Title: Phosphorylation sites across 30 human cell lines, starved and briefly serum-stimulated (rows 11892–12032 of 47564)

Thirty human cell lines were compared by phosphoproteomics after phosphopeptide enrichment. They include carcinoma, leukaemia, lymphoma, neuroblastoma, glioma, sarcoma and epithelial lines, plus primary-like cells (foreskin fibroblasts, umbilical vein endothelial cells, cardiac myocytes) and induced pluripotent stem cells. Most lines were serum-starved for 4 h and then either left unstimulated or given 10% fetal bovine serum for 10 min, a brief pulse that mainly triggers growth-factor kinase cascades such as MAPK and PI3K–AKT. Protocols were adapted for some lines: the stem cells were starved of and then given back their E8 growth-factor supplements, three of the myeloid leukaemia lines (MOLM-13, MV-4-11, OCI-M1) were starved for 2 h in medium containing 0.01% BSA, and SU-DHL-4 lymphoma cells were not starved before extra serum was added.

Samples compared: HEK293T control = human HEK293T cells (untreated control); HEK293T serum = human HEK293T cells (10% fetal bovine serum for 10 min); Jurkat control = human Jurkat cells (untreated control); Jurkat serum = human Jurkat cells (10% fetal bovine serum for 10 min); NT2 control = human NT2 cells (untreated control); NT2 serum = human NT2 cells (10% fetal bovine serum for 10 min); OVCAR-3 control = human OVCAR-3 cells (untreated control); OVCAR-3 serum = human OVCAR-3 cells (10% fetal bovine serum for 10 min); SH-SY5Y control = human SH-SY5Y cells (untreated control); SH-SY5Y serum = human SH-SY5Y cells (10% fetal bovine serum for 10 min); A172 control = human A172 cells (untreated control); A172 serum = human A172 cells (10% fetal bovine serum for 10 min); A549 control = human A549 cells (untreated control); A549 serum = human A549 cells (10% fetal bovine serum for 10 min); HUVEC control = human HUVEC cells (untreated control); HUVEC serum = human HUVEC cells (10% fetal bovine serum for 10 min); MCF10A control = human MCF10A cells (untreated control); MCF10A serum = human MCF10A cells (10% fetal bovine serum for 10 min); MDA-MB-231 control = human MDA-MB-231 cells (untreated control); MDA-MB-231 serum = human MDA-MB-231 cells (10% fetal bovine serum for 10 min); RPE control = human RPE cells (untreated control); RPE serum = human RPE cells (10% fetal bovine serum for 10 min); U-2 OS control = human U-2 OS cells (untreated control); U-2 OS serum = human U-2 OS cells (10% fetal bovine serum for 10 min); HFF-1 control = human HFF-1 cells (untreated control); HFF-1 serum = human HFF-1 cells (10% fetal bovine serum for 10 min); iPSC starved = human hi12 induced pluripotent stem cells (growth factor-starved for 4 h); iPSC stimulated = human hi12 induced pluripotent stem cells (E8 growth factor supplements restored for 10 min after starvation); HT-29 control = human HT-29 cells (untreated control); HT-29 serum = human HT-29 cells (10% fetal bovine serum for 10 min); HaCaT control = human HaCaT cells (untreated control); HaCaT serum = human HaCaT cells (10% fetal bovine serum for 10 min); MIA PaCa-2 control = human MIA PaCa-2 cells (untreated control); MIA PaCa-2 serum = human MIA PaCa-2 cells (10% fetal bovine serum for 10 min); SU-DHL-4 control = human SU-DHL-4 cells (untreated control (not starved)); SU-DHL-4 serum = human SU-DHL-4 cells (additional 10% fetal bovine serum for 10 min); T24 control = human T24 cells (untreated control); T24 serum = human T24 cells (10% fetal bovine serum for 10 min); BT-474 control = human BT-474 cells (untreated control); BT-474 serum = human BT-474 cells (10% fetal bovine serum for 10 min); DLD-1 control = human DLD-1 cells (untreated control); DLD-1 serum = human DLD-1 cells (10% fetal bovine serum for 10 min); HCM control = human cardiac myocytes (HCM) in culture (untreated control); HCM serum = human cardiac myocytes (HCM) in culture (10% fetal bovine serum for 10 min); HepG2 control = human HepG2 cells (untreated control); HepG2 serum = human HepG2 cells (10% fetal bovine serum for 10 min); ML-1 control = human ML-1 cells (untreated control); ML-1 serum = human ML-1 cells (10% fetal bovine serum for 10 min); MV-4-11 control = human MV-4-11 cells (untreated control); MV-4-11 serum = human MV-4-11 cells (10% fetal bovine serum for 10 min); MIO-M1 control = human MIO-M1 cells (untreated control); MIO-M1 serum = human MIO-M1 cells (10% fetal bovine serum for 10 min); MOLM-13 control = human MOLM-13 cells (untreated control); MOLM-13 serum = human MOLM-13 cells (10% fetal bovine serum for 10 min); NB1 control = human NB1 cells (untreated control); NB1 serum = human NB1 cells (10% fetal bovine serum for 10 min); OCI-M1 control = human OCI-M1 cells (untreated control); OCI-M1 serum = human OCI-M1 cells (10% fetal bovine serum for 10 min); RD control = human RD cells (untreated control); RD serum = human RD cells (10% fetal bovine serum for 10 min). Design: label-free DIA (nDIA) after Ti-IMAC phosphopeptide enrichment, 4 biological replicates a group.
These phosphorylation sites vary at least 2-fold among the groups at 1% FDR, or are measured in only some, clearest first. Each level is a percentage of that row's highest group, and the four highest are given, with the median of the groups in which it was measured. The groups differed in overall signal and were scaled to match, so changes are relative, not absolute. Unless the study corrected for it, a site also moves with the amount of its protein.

* VCL S579 (Vinculin) [P18206] [HFF-1 control (100), HFF-1 serum (86), RPE control (67), RPE serum (63), median of 50 (13)]
* IRS1 S3 (Insulin receptor substrate 1) [P35568] [HCM serum (100), HCM control (82), HFF-1 serum (77), MIA PaCa-2 serum (72), median of 52 (23)]
* TIAM2 S337 (Rho guanine nucleotide exchange factor TIAM2) [Q8IVF5] [SH-SY5Y control (100), RD control (88), U-2 OS control (70), SH-SY5Y serum (70), median of 28 (11)]
* PRKAB1 S170 (5'-AMP-activated protein kinase subunit beta-1) [Q9Y478] [RPE serum (100), HUVEC control (85), RPE control (64), U-2 OS control (57), median of 52 (15)]
* XRCC1 T198 (DNA repair protein XRCC1) [P18887] [iPSC starved (100), iPSC stimulated (90), NT2 control (53), NT2 serum (39), median of 10 (30)]
* BLOC1S5 S25 (Biogenesis of lysosome-related organelles complex 1 subunit 5) [Q8TDH9] [SU-DHL-4 control (100), SU-DHL-4 serum (96), MDA-MB-231 serum (18), MCF10A control (15), median of 32 (4)]
* METTL5 S197 (rRNA N(6)-adenosine-methyltransferase METTL5) [Q9NRN9] [MCF10A control (100), MCF10A serum (66), MDA-MB-231 serum (27), ML-1 control (24), median of 16 (16)]
* GLCCI1 S398 (Glucocorticoid-induced transcript 1 protein) [Q86VQ1] [SU-DHL-4 control (100), SU-DHL-4 serum (98), SH-SY5Y control (21), NT2 control (18), median of 12 (7)]
* DOK1 S460 (Docking protein 1) [Q99704] [HCM control (100), RD control (69), RPE control (68), ML-1 control (66), median of 50 (11)]
* GPR162 S413 (Probable G-protein coupled receptor 162) [Q16538] [NB1 serum (100), NB1 control (87), ML-1 serum (33), ML-1 control (33), median of 22 (10)]
* TAB2 S450 (TGF-beta-activated kinase 1 and MAP3K7-binding protein 2) [Q9NYJ8] [MCF10A serum (100), T24 serum (95), U-2 OS serum (93), U-2 OS control (74), median of 60 (15)]
* CENPF T253 (Centromere protein F) [P49454] [MDA-MB-231 serum (100), SH-SY5Y serum (94), NB1 control (73), SH-SY5Y control (69), median of 56 (32)]
* POGZ T707 (Pogo transposable element with ZNF domain) [Q7Z3K3] [SU-DHL-4 serum (100), SU-DHL-4 control (95), iPSC starved (94), NT2 serum (75), median of 26 (22)]
* MIDEAS S661 (Mitotic deacetylase-associated SANT domain protein) [Q6PJG2] [MCF10A serum (100), U-2 OS serum (76), HUVEC serum (72), OVCAR-3 serum (62), median of 60 (24)]
* SMARCC1 S328 (SWI/SNF complex subunit SMARCC1) [Q92922] [HEK293T control (100), MOLM-13 control (78), MOLM-13 serum (68), HEK293T serum (67), median of 60 (18)]
* SMARCC1 S330 (SWI/SNF complex subunit SMARCC1) [Q92922] [HEK293T control (100), MOLM-13 control (78), MOLM-13 serum (68), HEK293T serum (67), median of 60 (18)]
* GMIP S234 (GEM-interacting protein) [Q9P107] [OCI-M1 control (100), OCI-M1 serum (90), MV-4-11 control (71), MV-4-11 serum (67), median of 60 (11)]
* HELLS S813 (Lymphoid-specific helicase) [Q9NRZ9] [Jurkat serum (100), Jurkat control (90), iPSC stimulated (82), MV-4-11 serum (77), median of 28 (13)]
* SPPL2B S550 (Signal peptide peptidase-like 2B) [Q8TCT7] [HUVEC serum (100), HUVEC control (94), HCM control (50), HCM serum (48), median of 60 (13)]
* HACD3 S135 (Very-long-chain (3R)-3-hydroxyacyl-CoA dehydratase 3) [Q9P035] [MOLM-13 serum (100), BT-474 serum (98), BT-474 control (95), MOLM-13 control (90), median of 60 (24)]
* TPX2 S121 (Targeting protein for Xklp2) [Q9ULW0] [OVCAR-3 control (100), OVCAR-3 serum (80), T24 serum (72), T24 control (71), median of 32 (16)]
* DENND2B S574 (DENN domain-containing protein 2B) [P78524] [A172 serum (100), A172 control (80), RPE serum (61), RPE control (58), median of 48 (11)]
* MAP3K12 S555 (Mitogen-activated protein kinase kinase kinase 12) [Q12852] [NB1 control (100), RD control (50), NB1 serum (49), RD serum (38), median of 24 (5)]
* ZFYVE16 S946 (Zinc finger FYVE domain-containing protein 16) [Q7Z3T8] [ML-1 serum (100), HCM serum (94), DLD-1 serum (88), MCF10A serum (66), median of 60 (23)]
* ARHGEF26 S340 (Rho guanine nucleotide exchange factor 26) [Q96DR7] [ML-1 serum (100), NB1 serum (80), OVCAR-3 control (71), HEK293T serum (69), median of 36 (12)]
* DENND6A S127 (Protein DENND6A) [Q8IWF6] [MCF10A control (100), MCF10A serum (86), MIO-M1 serum (85), HepG2 serum (72), median of 60 (19)]
* CNOT4 S71 (CCR4-NOT transcription complex subunit 4) [O95628] [SU-DHL-4 control (100), SU-DHL-4 serum (76), SH-SY5Y control (30), HepG2 control (22), median of 52 (6)]
* MLPH S510 (Melanophilin) [Q9BV36] [MDA-MB-231 serum (100), RPE serum (84), BT-474 serum (52), MIO-M1 serum (51), median of 32 (16)]
* MAPK8IP3 T275 (C-Jun-amino-terminal kinase-interacting protein 3) [Q9UPT6] [NB1 control (100), NB1 serum (97), SH-SY5Y control (55), SH-SY5Y serum (44), median of 22 (9)]
* ZNF592 S78 (Zinc finger protein 592) [Q92610] [T24 serum (100), HT-29 serum (94), SU-DHL-4 serum (77), HaCaT serum (61), median of 20 (19)]
* XPO1 S1055 (Exportin-1) [O14980] [MCF10A serum (100), U-2 OS serum (83), MOLM-13 control (69), RD serum (65), median of 44 (7)]
* SRGAP1 S917 (SLIT-ROBO Rho GTPase-activating protein 1) [Q7Z6B7] [HFF-1 control (100), HCM control (94), HCM serum (93), T24 control (51), median of 40 (11)]
* GJA1 S373 (Gap junction alpha-1 protein) [P17302] [HCM serum (100), iPSC stimulated (100), iPSC starved (96), HCM control (94), median of 20 (47)]
* DNAJC30 S137 (DnaJ homolog subfamily C member 30, mitochondrial) [Q96LL9] [HCM serum (100), HFF-1 serum (94), RPE serum (66), ML-1 serum (62), median of 32 (11)]
* IQSEC1 S512 (IQ motif and SEC7 domain-containing protein 1) [Q6DN90] [HFF-1 control (100), HFF-1 serum (94), A172 serum (78), SU-DHL-4 serum (68), median of 60 (27)]
* ASPM S170 (Abnormal spindle-like microcephaly-associated protein) [Q8IZT6] [BT-474 serum (100), BT-474 control (75), SH-SY5Y serum (70), OVCAR-3 control (70), median of 42 (15)]
* NEFM S44 (Neurofilament medium polypeptide) [P07197] [NB1 control (100), NB1 serum (99), SH-SY5Y control (31), SH-SY5Y serum (29), median of 14 (19)]
* BCAR1 Y267 (Breast cancer anti-estrogen resistance protein 1) [P56945] [MCF10A serum (100), RPE control (96), A549 control (90), HUVEC control (82), median of 44 (27)]
* RASAL3 S51 (RAS protein activator like-3) [Q86YV0] [MV-4-11 control (100), MV-4-11 serum (97), MOLM-13 serum (55), MOLM-13 control (51), median of 12 (10)]
* ELK3 S115 (ETS domain-containing protein Elk-3) [P41970] [T24 serum (100), MDA-MB-231 control (98), HUVEC control (86), MDA-MB-231 serum (76), median of 30 (19)]
* TBC1D4 S370 (TBC1 domain family member 4) [O60343] [Jurkat serum (100), Jurkat control (97), OCI-M1 serum (96), OCI-M1 control (95), median of 26 (27)]
* TAF6 S636 (Transcription initiation factor TFIID subunit 6) [P49848] [HT-29 serum (100), HT-29 control (98), HepG2 serum (89), HepG2 control (86), median of 56 (36)]
* C2CD3 S1606 (C2 domain-containing protein 3) [Q4AC94] [SH-SY5Y control (100), T24 control (87), SH-SY5Y serum (86), OVCAR-3 control (84), median of 48 (20)]
* BCL9L S750 (B-cell CLL/lymphoma 9-like protein) [Q86UU0] [HFF-1 control (100), RPE control (87), HFF-1 serum (78), MCF10A control (65), median of 60 (26)]
* ZSWIM8 S1172 (Zinc finger SWIM domain-containing protein 8) [A7E2V4] [HCM serum (100), ML-1 serum (66), HFF-1 serum (49), RPE serum (35), median of 20 (12)]
* ANO6 S909 (Anoctamin-6) [Q4KMQ2] [SU-DHL-4 serum (100), SU-DHL-4 control (84), HUVEC serum (78), HUVEC control (74), median of 58 (16)]
* MDC1 T1630 (Mediator of DNA damage checkpoint protein 1) [Q14676] [OCI-M1 serum (100), OCI-M1 control (92), MOLM-13 control (68), DLD-1 serum (66), median of 58 (17)]
* CASP8AP2 S567 (CASP8-associated protein 2) [Q9UKL3] [MOLM-13 serum (100), MV-4-11 control (93), MV-4-11 serum (93), NT2 control (81), median of 58 (39)]
* HSP90AA1 S476 (Heat shock protein HSP 90-alpha) [P07900] [BT-474 serum (100), A549 control (98), MIA PaCa-2 control (94), MIA PaCa-2 serum (86), median of 60 (31)]
* BCL9L S947 (B-cell CLL/lymphoma 9-like protein) [Q86UU0] [A549 serum (100), MDA-MB-231 control (90), MDA-MB-231 serum (86), iPSC starved (70), median of 44 (30)]
* YBX3 S370 (Y-box-binding protein 3) [P16989] [NT2 control (100), NT2 serum (98), HUVEC serum (85), HUVEC control (85), median of 50 (29)]
* FBXO42 S365 (F-box only protein 42) [Q6P3S6] [ML-1 serum (100), HFF-1 serum (98), MIA PaCa-2 serum (87), MIO-M1 serum (77), median of 60 (21)]
* LDHA Y10 (L-lactate dehydrogenase A chain) [P00338] [SU-DHL-4 control (100), SU-DHL-4 serum (89), A549 control (52), MOLM-13 serum (45), median of 60 (9)]
* HPS4 S272 (BLOC-3 complex member HPS4) [Q9NQG7] [OCI-M1 serum (100), U-2 OS serum (85), OCI-M1 control (78), OVCAR-3 serum (63), median of 60 (8)]
* WRAP53 S90 (Telomerase Cajal body protein 1) [Q9BUR4] [A549 control (100), A549 serum (94), MDA-MB-231 serum (85), A172 control (81), median of 56 (28)]
* THSD1 S671 (Thrombospondin type-1 domain-containing protein 1) [Q9NS62] [HUVEC serum (100), HUVEC control (76), MIO-M1 serum (57), ML-1 serum (41), median of 30 (14)]
* DNPEP T213 (Aspartyl aminopeptidase) [Q9ULA0] [HepG2 serum (100), HepG2 control (95), OCI-M1 control (39), A172 control (38), median of 46 (12)]
* CLIC6 S293 (Chloride intracellular channel protein 6) [Q96NY7] [NT2 control (100), NT2 serum (89), MDA-MB-231 serum (51), MDA-MB-231 control (41), median of 12 (5)]
* FAM193A S1249 (Protein FAM193A) [P78312] [MCF10A serum (100), MCF10A control (66), ML-1 serum (40), MIO-M1 serum (30), median of 46 (10)]
* NCOR2 S2058 (Nuclear receptor corepressor 2) [Q9Y618] [U-2 OS serum (100), RPE serum (70), A172 serum (60), U-2 OS control (41), median of 40 (11)]
* NUSAP1 T314 (Nucleolar and spindle-associated protein 1) [Q9BXS6] [HaCaT control (100), HaCaT serum (95), T24 control (71), HT-29 control (68), median of 54 (23)]
* SPEG S371 (Striated muscle preferentially expressed protein kinase) [Q15772] [HFF-1 control (100), RPE control (77), A172 control (64), HCM control (57), median of 14 (13)]
* SRRM2 S1923 and/or S1946 and/or S1958 (Serine/arginine repetitive matrix protein 2) [Q9UQ35] [NT2 control (100), MIA PaCa-2 control (83), T24 serum (82), HEK293T control (77), median of 46 (10)]
* CADM1 S434 (Cell adhesion molecule 1) [Q9BY67] [HepG2 serum (100), ML-1 serum (89), HepG2 control (83), ML-1 control (80), median of 32 (16)]
* KCTD14 S23 (BTB/POZ domain-containing protein KCTD14) [Q9BQ13] [T24 control (100), MDA-MB-231 control (75), U-2 OS control (50), MIO-M1 control (47), median of 22 (16)]
* ULK1 T660 (Serine/threonine-protein kinase ULK1) [O75385] [A172 serum (100), A172 control (75), MIO-M1 serum (73), MIO-M1 control (46), median of 42 (23)]
* ARFIP1 S39 (Arfaptin-1) [P53367] [Jurkat serum (100), NB1 control (91), Jurkat control (88), NB1 serum (86), median of 54 (9)]
* SMYD3 T22 (Histone-lysine N-methyltransferase SMYD3) [Q9H7B4] [HEK293T control (100), HEK293T serum (100), MCF10A control (70), MCF10A serum (63), median of 52 (33)]
* LDHA Y239 (L-lactate dehydrogenase A chain) [P00338] [NB1 control (100), NB1 serum (63), MOLM-13 control (43), MOLM-13 serum (41), median of 38 (9)]
* UBAP2L S356 (Ubiquitin-associated protein 2-like) [Q14157] [BT-474 control (100), HUVEC control (99), HEK293T control (93), BT-474 serum (86), median of 56 (52)]
* EIF3I S238 (Eukaryotic translation initiation factor 3 subunit I) [Q13347] [MOLM-13 serum (100), OCI-M1 serum (84), OCI-M1 control (77), MOLM-13 control (77), median of 24 (16)]
* SVIL S238 (Supervillin) [O95425] [HaCaT control (100), HCM control (89), HaCaT serum (86), HCM serum (81), median of 40 (12)]
* ARHGEF17 S735 (Rho guanine nucleotide exchange factor 17) [Q96PE2] [HFF-1 serum (100), HFF-1 control (96), MIO-M1 serum (61), MIO-M1 control (55), median of 52 (14)]
* ARID2 S1496 (AT-rich interactive domain-containing protein 2) [Q68CP9] [SU-DHL-4 control (100), SU-DHL-4 serum (83), SH-SY5Y control (36), SH-SY5Y serum (35), median of 58 (14)]
* SLF2 S568 (SMC5-SMC6 complex localization factor protein 2) [Q8IX21] [RD control (100), RD serum (84), HEK293T control (37), MV-4-11 control (31), median of 60 (11)]
* FAM91A1 S355 (Protein FAM91A1) [Q658Y4] [MDA-MB-231 serum (100), A549 control (92), MOLM-13 serum (79), RPE serum (77), median of 56 (34)]
* DOCK7 S1438 (Dedicator of cytokinesis protein 7) [Q96N67] [HFF-1 control (100), RPE control (73), HT-29 serum (64), HT-29 control (63), median of 60 (20)]
* ARMC1 T137 (Armadillo repeat-containing protein 1) [Q9NVT9] [ML-1 control (100), ML-1 serum (60), HCM control (47), HCM serum (33), median of 34 (5)]
* RAD9A S277 (Cell cycle checkpoint control protein RAD9A) [Q99638] [U-2 OS serum (100), U-2 OS control (62), Jurkat serum (60), iPSC stimulated (38), median of 56 (10)]
* PPP1R12C S427 (Protein phosphatase 1 regulatory subunit 12C) [Q9BZL4] [HFF-1 control (100), A172 serum (72), HFF-1 serum (72), A172 control (69), median of 58 (11)]
* NHSL2 S536 (NHS-like protein 2) [Q5HYW2] [HCM control (100), ML-1 control (81), NB1 control (68), HCM serum (67), median of 24 (11)]
* FARP1 S613 (FERM, ARHGEF and pleckstrin domain-containing protein 1) [Q9Y4F1] [BT-474 serum (100), BT-474 control (89), HFF-1 serum (81), HepG2 serum (74), median of 34 (11)]
* CDKL5 S497 (Cyclin-dependent kinase-like 5) [O76039] [NT2 control (100), HUVEC control (63), iPSC starved (56), NT2 serum (48), median of 38 (16)]
* FARP1 S20 (FERM, ARHGEF and pleckstrin domain-containing protein 1) [Q9Y4F1] [HFF-1 control (100), HT-29 control (59), HepG2 control (49), HT-29 serum (47), median of 24 (6)]
* PIKFYVE S20 (1-phosphatidylinositol 3-phosphate 5-kinase) [Q9Y2I7] [Jurkat serum (100), MV-4-11 serum (95), Jurkat control (77), RD control (75), median of 60 (21)]
* TOPORS S12 (E3 ubiquitin-protein ligase Topors) [Q9NS56] [MDA-MB-231 control (100), MDA-MB-231 serum (81), RPE control (72), RPE serum (64), median of 16 (27)]
* PRICKLE2 S642 (Prickle-like protein 2) [Q7Z3G6] [HCM control (100), MIO-M1 control (68), HFF-1 control (67), HCM serum (65), median of 30 (8)]
* HIVEP3 S2034 (Transcription factor HIVEP3) [Q5T1R4] [SU-DHL-4 control (100), SU-DHL-4 serum (78), MV-4-11 serum (73), MV-4-11 control (68), median of 26 (9)]
* MTSS1 T425 (Protein MTSS 1) [O43312] [HCM control (100), HCM serum (70), OCI-M1 control (36), HepG2 control (27), median of 22 (6)]
* ZNRF2 S193 (E3 ubiquitin-protein ligase ZNRF2) [Q8NHG8] [MV-4-11 serum (100), MV-4-11 control (97), BT-474 control (85), RD serum (83), median of 54 (18)]
* PRR14L S1391 (Protein PRR14L) [Q5THK1] [HEK293T serum (100), NB1 control (95), HEK293T control (85), NB1 serum (82), median of 46 (19)]
* GATAD2A T310 (Transcriptional repressor p66-alpha) [Q86YP4] [iPSC starved (100), iPSC stimulated (66), NT2 control (22), DLD-1 control (22), median of 34 (9)]
* PKP2 S761 (Plakophilin-2) [Q99959] [MCF10A control (100), MCF10A serum (80), HepG2 control (24), HepG2 serum (23), median of 24 (4)]
* TYK2 S12 (Non-receptor tyrosine-protein kinase TYK2) [P29597] [MV-4-11 serum (100), MV-4-11 control (88), MOLM-13 control (25), MOLM-13 serum (23), median of 22 (1)]
* AKAP12 S490 (A-kinase anchor protein 12) [Q02952] [HCM serum (100), HCM control (57), HUVEC serum (44), HUVEC control (23), median of 22 (9)]
* TMEM120B S69 (Transmembrane protein 120B) [A0PK00] [MCF10A control (100), MCF10A serum (69), DLD-1 control (38), OCI-M1 control (37), median of 52 (10)]
* LAS1L S523 (Ribosomal biogenesis protein LAS1L) [Q9Y4W2] [OVCAR-3 serum (100), OVCAR-3 control (93), HepG2 serum (87), OCI-M1 control (86), median of 60 (32)]
* CBL S619 (E3 ubiquitin-protein ligase CBL) [P22681] [HFF-1 serum (100), HUVEC serum (76), NB1 serum (73), SU-DHL-4 control (71), median of 60 (19)]
* CENPH T68 (Centromere protein H) [Q9H3R5] [MV-4-11 control (100), MV-4-11 serum (94), SU-DHL-4 serum (87), OCI-M1 control (82), median of 60 (18)]
* PRICKLE2 S806 (Prickle-like protein 2) [Q7Z3G6] [A172 control (100), A172 serum (95), RPE control (80), RPE serum (47), median of 20 (11)]
* FOXK1 S468 (Forkhead box protein K1) [P85037] [HEK293T control (100), A549 control (88), U-2 OS control (85), MIA PaCa-2 control (79), median of 58 (32)]
* NUSAP1 S352 (Nucleolar and spindle-associated protein 1) [Q9BXS6] [OVCAR-3 control (100), OVCAR-3 serum (82), T24 serum (77), T24 control (76), median of 52 (12)]
* ARHGAP6 S777 (Rho GTPase-activating protein 6) [O43182] [HCM control (100), HCM serum (60), RD serum (21), RD control (18), median of 20 (2)]
* KIAA1958 S97 (Uncharacterized protein KIAA1958) [Q8N8K9] [iPSC starved (100), NT2 control (90), iPSC stimulated (88), NT2 serum (87), median of 26 (26)]
* NEDD1 S411 (Protein NEDD1) [Q8NHV4] [MCF10A serum (100), T24 serum (72), RPE serum (67), HCM serum (66), median of 46 (23)]
* PATL1 S291 (Protein PAT1 homolog 1) [Q86TB9] [OVCAR-3 control (100), OVCAR-3 serum (75), MV-4-11 control (46), Jurkat serum (45), median of 30 (14)]
* CEBPE S188 (CCAAT/enhancer-binding protein epsilon) [Q15744] [MOLM-13 control (100), MOLM-13 serum (93), MV-4-11 serum (18), MV-4-11 control (17), median of 8 (<1)]
* KIAA1671 S749 (Uncharacterized protein KIAA1671) [Q9BY89] [RPE control (100), MCF10A serum (97), MCF10A control (87), HaCaT control (86), median of 50 (14)]
* MFF S202 (Mitochondrial fission factor) [Q9GZY8] [HFF-1 serum (100), HCM serum (96), A549 serum (69), RD control (60), median of 46 (12)]
* KRT18 S15 (Keratin, type I cytoskeletal 18) [P05783] [T24 serum (100), ML-1 serum (98), ML-1 control (78), NT2 serum (54), median of 30 (5)]
* EP300 S2328 (Histone acetyltransferase p300) [Q09472] [MOLM-13 serum (100), MOLM-13 control (100), BT-474 serum (87), OCI-M1 serum (80), median of 60 (19)]
* TNKS1BP1 S1008 (182 kDa tankyrase-1-binding protein) [Q9C0C2] [HaCaT serum (100), HaCaT control (67), BT-474 serum (38), OVCAR-3 serum (36), median of 46 (9)]
* TAB3 S385 (TGF-beta-activated kinase 1 and MAP3K7-binding protein 3) [Q8N5C8] [HepG2 control (100), HaCaT control (98), BT-474 serum (93), BT-474 control (88), median of 60 (19)]
* AKAP11 Y424 (A-kinase anchor protein 11) [Q9UKA4] [HUVEC control (100), RPE serum (79), HFF-1 control (71), HUVEC serum (55), median of 38 (14)]
* PLEKHA1 S380 (Pleckstrin homology domain-containing family A member 1) [Q9HB21] [MCF10A control (100), MCF10A serum (92), OVCAR-3 serum (79), OVCAR-3 control (29), median of 22 (6)]
* RSRC2 S376 (Arginine/serine-rich coiled-coil protein 2) [Q7L4I2] [MV-4-11 serum (100), RPE serum (78), Jurkat serum (56), SU-DHL-4 serum (54), median of 36 (21)]
* LATS1 T255 (Serine/threonine-protein kinase LATS1) [O95835] [OVCAR-3 control (100), OVCAR-3 serum (78), HEK293T control (76), HEK293T serum (58), median of 58 (13)]
* LATS1 T262 (Serine/threonine-protein kinase LATS1) [O95835] [DLD-1 control (100), DLD-1 serum (95), HT-29 control (91), RPE control (91), median of 60 (23)]
* RSL1D1 S396 (Ribosomal L1 domain-containing protein 1) [O76021] [Jurkat control (100), Jurkat serum (62), T24 serum (48), HEK293T control (48), median of 36 (14)]
* SEPTIN10 S440 (Septin-10) [Q9P0V9] [HCM serum (100), HCM control (86), RPE serum (77), RPE control (66), median of 48 (16)]
* MEF2C S396 (Myocyte-specific enhancer factor 2C) [Q06413] [SU-DHL-4 control (100), SU-DHL-4 serum (81), MOLM-13 control (3), MOLM-13 serum (2), median of 12 (<1)]
* STIM1 S668 (Stromal interaction molecule 1) [Q13586] [Jurkat control (100), Jurkat serum (49), HaCaT control (41), HaCaT serum (32), median of 26 (8)]
* OBSL1 S120 (Obscurin-like protein 1) [O75147] [RD serum (100), RD control (91), ML-1 control (86), ML-1 serum (84), median of 40 (15)]
* MYOF T876 (Myoferlin) [Q9NZM1] [HCM control (100), ML-1 control (92), HFF-1 control (81), ML-1 serum (56), median of 28 (9)]
* BRME1 S370 (Break repair meiotic recombinase recruitment factor 1) [Q0VDD7] [MIO-M1 control (100), MIO-M1 serum (99), Jurkat control (85), Jurkat serum (70), median of 38 (17)]
* RGL2 S13 (Ral guanine nucleotide dissociation stimulator-like 2) [O15211] [NB1 control (100), HUVEC control (66), HUVEC serum (62), BT-474 control (62), median of 60 (15)]
* FOXK1 S239 (Forkhead box protein K1) [P85037] [Jurkat control (100), Jurkat serum (83), SU-DHL-4 serum (67), MOLM-13 control (64), median of 20 (30)]
* TBC1D9B S432 (TBC1 domain family member 9B) [Q66K14] [A172 control (100), MCF10A control (84), MCF10A serum (80), Jurkat serum (62), median of 44 (28)]
* ELFN1 S674 (Protein ELFN1) [P0C7U0] [U-2 OS control (100), U-2 OS serum (66), RD control (8), NT2 serum (7), median of 18 (5)]
* CIC S1855 (Protein capicua homolog) [Q96RK0] [HFF-1 serum (100), RPE serum (69), U-2 OS serum (52), HCM serum (44), median of 38 (4)]
* TGFB1I1 S68 (Transforming growth factor beta-1-induced transcript 1 protein) [O43294] [RPE control (100), HFF-1 control (96), HFF-1 serum (96), HCM control (85), median of 48 (9)]
* CHAF1A S951 (Chromatin assembly factor 1 subunit A) [Q13111] [MOLM-13 serum (100), MOLM-13 control (98), SU-DHL-4 control (86), iPSC starved (79), median of 60 (43)]
* NES T393 (Nestin) [P48681] [RD serum (100), RD control (54), NB1 control (10), U-2 OS serum (5), median of 12 (3)]
* ETV6 S271 (Transcription factor ETV6) [P41212] [MV-4-11 serum (100), MV-4-11 control (88), MOLM-13 control (79), MOLM-13 serum (73), median of 60 (17)]
* CTNND1 S920 (Catenin delta-1) [O60716] [HaCaT control (100), HT-29 serum (97), HT-29 control (87), BT-474 control (62), median of 52 (13)]
* GLCCI1 S345 (Glucocorticoid-induced transcript 1 protein) [Q86VQ1] [SU-DHL-4 control (100), SU-DHL-4 serum (86), NT2 control (54), SH-SY5Y control (47), median of 60 (10)]
* CRTC3 S4 (CREB-regulated transcription coactivator 3) [Q6UUV7] [A172 control (100), A172 serum (75), SH-SY5Y control (72), HFF-1 control (53), median of 36 (10)]
* SASH1 S101 (SAM and SH3 domain-containing protein 1) [O94885] [HUVEC control (100), HUVEC serum (74), HCM control (67), HCM serum (43), median of 50 (9)]
* PRKRIP1 S3 (PRKR-interacting protein 1) [Q9H875] [SU-DHL-4 control (100), SU-DHL-4 serum (82), T24 control (51), HaCaT control (49), median of 48 (27)]
* NR2C2 S219 (Nuclear receptor subfamily 2 group C member 2) [P49116] [HFF-1 serum (100), U-2 OS serum (97), NB1 serum (79), DLD-1 serum (63), median of 60 (21)]
* PRR14 T451 (Proline-rich protein 14) [Q9BWN1] [MCF10A control (100), A172 control (96), RPE control (94), A172 serum (87), median of 42 (18)]